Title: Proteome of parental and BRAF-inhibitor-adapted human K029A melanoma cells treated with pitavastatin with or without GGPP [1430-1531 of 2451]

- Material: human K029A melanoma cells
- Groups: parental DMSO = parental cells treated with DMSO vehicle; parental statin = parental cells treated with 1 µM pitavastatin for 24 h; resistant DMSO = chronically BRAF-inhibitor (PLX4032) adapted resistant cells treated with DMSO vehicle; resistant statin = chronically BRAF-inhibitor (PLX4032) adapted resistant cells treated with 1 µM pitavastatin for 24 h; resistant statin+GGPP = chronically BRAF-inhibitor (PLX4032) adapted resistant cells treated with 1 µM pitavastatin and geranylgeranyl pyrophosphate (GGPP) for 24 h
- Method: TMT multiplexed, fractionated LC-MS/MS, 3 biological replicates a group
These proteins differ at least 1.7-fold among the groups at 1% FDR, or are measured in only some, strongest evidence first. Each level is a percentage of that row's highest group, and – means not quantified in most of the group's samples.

- Dysferlin (DYSF); parental DMSO = 43, parental statin = 44, resistant DMSO = 94, resistant statin = 97, resistant statin+GGPP = 100
- Lysophospholipid acyltransferase LPCAT4 (LPCAT4); parental DMSO = 38, parental statin = 36, resistant DMSO = 89, resistant statin = 100, resistant statin+GGPP = 95
- Selenoprotein N (SELENON); parental DMSO = 92, parental statin = 100, resistant DMSO = 41, resistant statin = 41, resistant statin+GGPP = 43
- Peroxynitrite isomerase THAP4 (THAP4); parental DMSO = 95, parental statin = 100, resistant DMSO = 65, resistant statin = 46, resistant statin+GGPP = 62
- Nuclear factor of activated T-cells 5 (NFAT5); parental DMSO = 46, parental statin = 46, resistant DMSO = 86, resistant statin = 100, resistant statin+GGPP = 84
- NudC domain-containing protein 1 (NUDCD1); parental DMSO = 49, parental statin = 48, resistant DMSO = 93, resistant statin = 89, resistant statin+GGPP = 100
- Heterochromatin protein 1-binding protein 3 (HP1BP3); parental DMSO = 100, parental statin = 99, resistant DMSO = 48, resistant statin = 57, resistant statin+GGPP = 52
- Transcription factor GATA-4 (GATA4); parental DMSO = 96, parental statin = 100, resistant DMSO = 42, resistant statin = 34, resistant statin+GGPP = 45
- OTU domain-containing protein 4 (OTUD4); parental DMSO = 48, parental statin = 51, resistant DMSO = 100, resistant statin = 91, resistant statin+GGPP = 90
- Girdin (CCDC88A); parental DMSO = 100, parental statin = 97, resistant DMSO = 49, resistant statin = 49, resistant statin+GGPP = 50
- Quinone oxidoreductase (CRYZ); parental DMSO = 98, parental statin = 100, resistant DMSO = 48, resistant statin = 59, resistant statin+GGPP = 50
- Kinesin-like protein KIF11 (KIF11); parental DMSO = 65, parental statin = 59, resistant DMSO = 97, resistant statin = 47, resistant statin+GGPP = 100
- Mitochondrial fission factor (MFF); parental DMSO = 100, parental statin = 97, resistant DMSO = 48, resistant statin = 48, resistant statin+GGPP = 44
- DDB1- and CUL4-associated factor 16 (DCAF16); parental DMSO = 48, parental statin = 47, resistant DMSO = 100, resistant statin = 96, resistant statin+GGPP = 92
- Solute carrier family 12 member 4 (SLC12A4); parental DMSO = 46, parental statin = 48, resistant DMSO = 86, resistant statin = 100, resistant statin+GGPP = 98
- Gem-associated protein 4 (GEMIN4); parental DMSO = 51, parental statin = 48, resistant DMSO = 96, resistant statin = 87, resistant statin+GGPP = 100
- Rhomboid domain-containing protein 2 (RHBDD2); parental DMSO = 89, parental statin = 100, resistant DMSO = 39, resistant statin = 45, resistant statin+GGPP = 40
- RING finger protein unkempt homolog (UNK); parental DMSO = 100, parental statin = 95, resistant DMSO = 50, resistant statin = 53, resistant statin+GGPP = 48
- Trafficking protein particle complex subunit 5 (TRAPPC5); parental DMSO = 100, parental statin = 97, resistant DMSO = 50, resistant statin = 44, resistant statin+GGPP = 48
- Non-selective voltage-gated ion channel VDAC2 (VDAC2); parental DMSO = 96, parental statin = 100, resistant DMSO = 48, resistant statin = 56, resistant statin+GGPP = 52
- Phosphatidylinositide phosphatase SAC2 (INPP5F); parental DMSO = 48, parental statin = 46, resistant DMSO = 61, resistant statin = 100, resistant statin+GGPP = 55
- Zinc finger protein 91 (ZNF91); parental DMSO = 46, parental statin = 48, resistant DMSO = 98, resistant statin = 65, resistant statin+GGPP = 100
- Coatomer subunit gamma-2 (COPG2); parental DMSO = 49, parental statin = 50, resistant DMSO = 94, resistant statin = 96, resistant statin+GGPP = 100
- WW domain-containing transcription regulator protein 1 (WWTR1); parental DMSO = 51, parental statin = 42, resistant DMSO = 95, resistant statin = 78, resistant statin+GGPP = 100
- ZNF507 protein (ZNF507); parental DMSO = 50, parental statin = 44, resistant DMSO = 100, resistant statin = 68, resistant statin+GGPP = 95
- EH domain-containing protein 1 (EHD1); parental DMSO = 49, parental statin = 50, resistant DMSO = 97, resistant statin = 100, resistant statin+GGPP = 95
- Insulin-like growth factor 2 mRNA-binding protein 1 (IGF2BP1); parental DMSO = 50, parental statin = 49, resistant DMSO = 100, resistant statin = 91, resistant statin+GGPP = 97
- Receptor-type tyrosine-protein phosphatase eta (PTPRJ); parental DMSO = 73, parental statin = 87, resistant DMSO = 44, resistant statin = 100, resistant statin+GGPP = 51
- Dual specificity protein phosphatase 6 (DUSP6); parental DMSO = 40, parental statin = 35, resistant DMSO = 100, resistant statin = 56, resistant statin+GGPP = 88
- m-AAA protease-interacting protein 1, mitochondrial (MAIP1); parental DMSO = 99, parental statin = 100, resistant DMSO = 54, resistant statin = 53, resistant statin+GGPP = 49
- Beta-secretase 2 (BACE2); parental DMSO = 87, parental statin = 100, resistant DMSO = 48, resistant statin = 67, resistant statin+GGPP = 41
- Probable RNA-binding protein 19 (RBM19); parental DMSO = 100, parental statin = 95, resistant DMSO = 55, resistant statin = 48, resistant statin+GGPP = 57
- Protein IWS1 homolog (IWS1); parental DMSO = 96, parental statin = 100, resistant DMSO = 49, resistant statin = 52, resistant statin+GGPP = 49
- Protein FAM3C (FAM3C); parental DMSO = 48, parental statin = 48, resistant DMSO = 87, resistant statin = 100, resistant statin+GGPP = 77
- Tripartite motif-containing protein 26 (TRIM26); parental DMSO = 100, parental statin = 97, resistant DMSO = 53, resistant statin = 47, resistant statin+GGPP = 58
- Vinculin (VCL); parental DMSO = 51, parental statin = 48, resistant DMSO = 94, resistant statin = 88, resistant statin+GGPP = 100
- LRP chaperone MESD (MESD); parental DMSO = 97, parental statin = 100, resistant DMSO = 49, resistant statin = 54, resistant statin+GGPP = 49
- Rho GTPase-activating protein SYDE1 (SYDE1); parental DMSO = 46, parental statin = 41, resistant DMSO = 100, resistant statin = 76, resistant statin+GGPP = 98
- Spatacsin (SPG11); parental DMSO = 100, parental statin = 97, resistant DMSO = 47, resistant statin = 47, resistant statin+GGPP = 50
- NADH-cytochrome b5 reductase 3 (CYB5R3); parental DMSO = 98, parental statin = 100, resistant DMSO = 48, resistant statin = 61, resistant statin+GGPP = 51
- Golgi apparatus protein 1 (GLG1); parental DMSO = 49, parental statin = 51, resistant DMSO = 99, resistant statin = 100, resistant statin+GGPP = 97
- Transmembrane protein 41B (TMEM41B); parental DMSO = 90, parental statin = 100, resistant DMSO = 36, resistant statin = 39, resistant statin+GGPP = 36
- Importin subunit alpha-1 (KPNA2); parental DMSO = 86, parental statin = 84, resistant DMSO = 100, resistant statin = 46, resistant statin+GGPP = 88
- Protein prenyltransferase alpha subunit repeat-containing protein 1 (PTAR1); parental DMSO = 97, parental statin = 79, resistant DMSO = 100, resistant statin = 47, resistant statin+GGPP = 97
- Very-long-chain 3-oxoacyl-CoA reductase (HSD17B12); parental DMSO = 95, parental statin = 100, resistant DMSO = 48, resistant statin = 57, resistant statin+GGPP = 54
- Syntaxin-4 (STX4); parental DMSO = 44, parental statin = 47, resistant DMSO = 79, resistant statin = 100, resistant statin+GGPP = 76
- Ras-responsive element-binding protein 1 (RREB1); parental DMSO = 98, parental statin = 100, resistant DMSO = 49, resistant statin = 56, resistant statin+GGPP = 51
- NEDD8 ultimate buster 1 (NUB1); parental DMSO = 49, parental statin = 49, resistant DMSO = 100, resistant statin = 94, resistant statin+GGPP = 94
- 5-aminolevulinate synthase, non-specific, mitochondrial (ALAS1); parental DMSO = 93, parental statin = 100, resistant DMSO = 53, resistant statin = 48, resistant statin+GGPP = 55
- Dipeptidyl peptidase 1 (CTSC); parental DMSO = 39, parental statin = 40, resistant DMSO = 78, resistant statin = 75, resistant statin+GGPP = 100
- Leucine-rich PPR motif-containing protein, mitochondrial (LRPPRC); parental DMSO = 96, parental statin = 100, resistant DMSO = 48, resistant statin = 53, resistant statin+GGPP = 54
- Ubiquitin-conjugating enzyme E2 L3 (UBE2L3); parental DMSO = 100, parental statin = 92, resistant DMSO = 55, resistant statin = 47, resistant statin+GGPP = 50
- Deaminated glutathione amidase (NIT1); parental DMSO = 48, parental statin = 46, resistant DMSO = 82, resistant statin = 100, resistant statin+GGPP = 76
- Cofactor required for Sp1 transcriptional activation subunit 6 (A0A1W2PRB8); parental DMSO = 48, parental statin = 50, resistant DMSO = 100, resistant statin = 95, resistant statin+GGPP = 91
- ATP-dependent RNA helicase DDX24 (DDX24); parental DMSO = 93, parental statin = 100, resistant DMSO = 59, resistant statin = 48, resistant statin+GGPP = 54
- UTP--glucose-1-phosphate uridylyltransferase (UGP2); parental DMSO = 99, parental statin = 100, resistant DMSO = 49, resistant statin = 52, resistant statin+GGPP = 50
- Lysine-specific histone demethylase 1B (KDM1B); parental DMSO = 100, parental statin = 96, resistant DMSO = 47, resistant statin = 55, resistant statin+GGPP = 50
- Targeting protein for Xklp2 (TPX2); parental DMSO = 100, parental statin = 97, resistant DMSO = 75, resistant statin = 46, resistant statin+GGPP = 82
- HAUS augmin-like complex subunit 6 (HAUS6); parental DMSO = 51, parental statin = 48, resistant DMSO = 97, resistant statin = 76, resistant statin+GGPP = 100
- 7-methylguanosine phosphate-specific 5'-nucleotidase (NT5C3B); parental DMSO = 100, parental statin = 97, resistant DMSO = 54, resistant statin = 49, resistant statin+GGPP = 50
- Neurolysin, mitochondrial (NLN); parental DMSO = 97, parental statin = 100, resistant DMSO = 46, resistant statin = 50, resistant statin+GGPP = 48
- Maspardin (SPG21); parental DMSO = 100, parental statin = 100, resistant DMSO = 66, resistant statin = 48, resistant statin+GGPP = 59
- Tumor protein D54 (TPD52L2); parental DMSO = 53, parental statin = 49, resistant DMSO = 96, resistant statin = 92, resistant statin+GGPP = 100
- DCN1-like protein 1 (DCUN1D1); parental DMSO = 100, parental statin = 96, resistant DMSO = 57, resistant statin = 54, resistant statin+GGPP = 48
- Prostaglandin F2 receptor negative regulator (PTGFRN); parental DMSO = 47, parental statin = 48, resistant DMSO = 59, resistant statin = 100, resistant statin+GGPP = 67
- Serine incorporator 1 (SERINC1); parental DMSO = 36, parental statin = 44, resistant DMSO = 74, resistant statin = 100, resistant statin+GGPP = 73
- NPC intracellular cholesterol transporter 2 (NPC2); parental DMSO = 98, parental statin = 100, resistant DMSO = 52, resistant statin = 53, resistant statin+GGPP = 49
- Nuclear factor NF-kappa-B p105 subunit (NFKB1); parental DMSO = 49, parental statin = 50, resistant DMSO = 100, resistant statin = 97, resistant statin+GGPP = 93
- Cytoskeleton-associated protein 2 (CKAP2); parental DMSO = 100, parental statin = 95, resistant DMSO = 84, resistant statin = 47, resistant statin+GGPP = 91
- Splicing factor 3B subunit 5 (SF3B5); parental DMSO = 47, parental statin = 49, resistant DMSO = 75, resistant statin = 84, resistant statin+GGPP = 100
- Discoidin domain-containing receptor 2 (DDR2); parental DMSO = 43, parental statin = 43, resistant DMSO = 89, resistant statin = 96, resistant statin+GGPP = 100
- FLYWCH-type zinc finger-containing protein 1 (FLYWCH1); parental DMSO = 92, parental statin = 100, resistant DMSO = 46, resistant statin = 48, resistant statin+GGPP = 50
- Lysocardiolipin acyltransferase 1 (LCLAT1); parental DMSO = 95, parental statin = 100, resistant DMSO = 49, resistant statin = 54, resistant statin+GGPP = 56
- ATP synthase F(1) complex subunit gamma, mitochondrial (ATP5F1C); parental DMSO = 98, parental statin = 100, resistant DMSO = 49, resistant statin = 56, resistant statin+GGPP = 51
- Rap guanine nucleotide exchange factor 2 (RAPGEF2); parental DMSO = 45, parental statin = 48, resistant DMSO = 87, resistant statin = 100, resistant statin+GGPP = 83
- H(+)/Cl(-) exchange transporter 3 (CLCN3); parental DMSO = 100, parental statin = 99, resistant DMSO = 47, resistant statin = 61, resistant statin+GGPP = 50
- Probable phospholipid-transporting ATPase IIA (ATP9A); parental DMSO = 91, parental statin = 100, resistant DMSO = 35, resistant statin = 66, resistant statin+GGPP = 48
- PSME3-interacting protein (PSME3IP1); parental DMSO = 50, parental statin = 48, resistant DMSO = 92, resistant statin = 89, resistant statin+GGPP = 100
- Caspase-2 (CASP2); parental DMSO = 54, parental statin = 48, resistant DMSO = 100, resistant statin = 56, resistant statin+GGPP = 86
- Estradiol 17-beta-dehydrogenase 11 (HSD17B11); parental DMSO = 100, parental statin = 100, resistant DMSO = 50, resistant statin = 53, resistant statin+GGPP = 50
- AP-1 complex subunit sigma-2 (AP1S2); parental DMSO = 100, parental statin = 92, resistant DMSO = 45, resistant statin = 41, resistant statin+GGPP = 41
- Anamorsin (CIAPIN1); parental DMSO = 51, parental statin = 49, resistant DMSO = 100, resistant statin = 89, resistant statin+GGPP = 91
- ETS-related transcription factor Elf-1 (ELF1); parental DMSO = 96, parental statin = 100, resistant DMSO = 50, resistant statin = 63, resistant statin+GGPP = 48
- Dual specificity protein kinase TTK (TTK); parental DMSO = 56, parental statin = 55, resistant DMSO = 100, resistant statin = 48, resistant statin+GGPP = 90
- Spindle and kinetochore-associated protein 3 (SKA3); parental DMSO = 69, parental statin = 63, resistant DMSO = 100, resistant statin = 47, resistant statin+GGPP = 86
- TSC22 domain family protein 1 (TSC22D1); parental DMSO = 42, parental statin = 44, resistant DMSO = 99, resistant statin = 96, resistant statin+GGPP = 100
- Ubiquitin-conjugating enzyme E2 J1 (UBE2J1); parental DMSO = 100, parental statin = 88, resistant DMSO = 40, resistant statin = 46, resistant statin+GGPP = 39
- Phosphatidylserine synthase 2 (PTDSS2); parental DMSO = 92, parental statin = 100, resistant DMSO = 46, resistant statin = 51, resistant statin+GGPP = 50
- Sphingomyelin phosphodiesterase 2 (SMPD2); parental DMSO = 94, parental statin = 100, resistant DMSO = 41, resistant statin = 47, resistant statin+GGPP = 43
- TELO2-interacting protein 1 homolog (TTI1); parental DMSO = 49, parental statin = 48, resistant DMSO = 100, resistant statin = 87, resistant statin+GGPP = 98
- Calpain-2 catalytic subunit (CAPN2); parental DMSO = 50, parental statin = 51, resistant DMSO = 100, resistant statin = 100, resistant statin+GGPP = 93
- Microfibril-associated glycoprotein 3 (MFAP3); parental DMSO = 37, parental statin = 41, resistant DMSO = 72, resistant statin = 100, resistant statin+GGPP = 74
- Molybdopterin synthase catalytic subunit (MOCS2); parental DMSO = 53, parental statin = 48, resistant DMSO = 100, resistant statin = 81, resistant statin+GGPP = 95
- Glutathione S-transferase Mu 4 (GSTM4); parental DMSO = 100, parental statin = 95, resistant DMSO = 53, resistant statin = 54, resistant statin+GGPP = 49
- TBC1 domain family member 10A (TBC1D10A); parental DMSO = 95, parental statin = 100, resistant DMSO = 41, resistant statin = 60, resistant statin+GGPP = 51
- Exosome complex component RRP43 (EXOSC8); parental DMSO = 50, parental statin = 50, resistant DMSO = 100, resistant statin = 94, resistant statin+GGPP = 94
- Methylmalonyl-CoA epimerase, mitochondrial (MCEE); parental DMSO = 100, parental statin = 97, resistant DMSO = 44, resistant statin = 54, resistant statin+GGPP = 43
- Adenylate cyclase type 9 (ADCY9); parental DMSO = 94, parental statin = 100, resistant DMSO = 44, resistant statin = 59, resistant statin+GGPP = 52
- Cytochrome c oxidase subunit 6B1 (COX6B1); parental DMSO = 46, parental statin = 48, resistant DMSO = 90, resistant statin = 100, resistant statin+GGPP = 84
- Glutaredoxin-1 (GLRX); parental DMSO = 55, parental statin = 44, resistant DMSO = 86, resistant statin = 100, resistant statin+GGPP = 83
- Ribonucleoprotein PTB-binding 2 (RAVER2); parental DMSO = 92, parental statin = 100, resistant DMSO = 50, resistant statin = 47, resistant statin+GGPP = 53
- Spermatogenesis-associated serine-rich protein 2 (SPATS2); parental DMSO = 96, parental statin = 100, resistant DMSO = 51, resistant statin = 50, resistant statin+GGPP = 50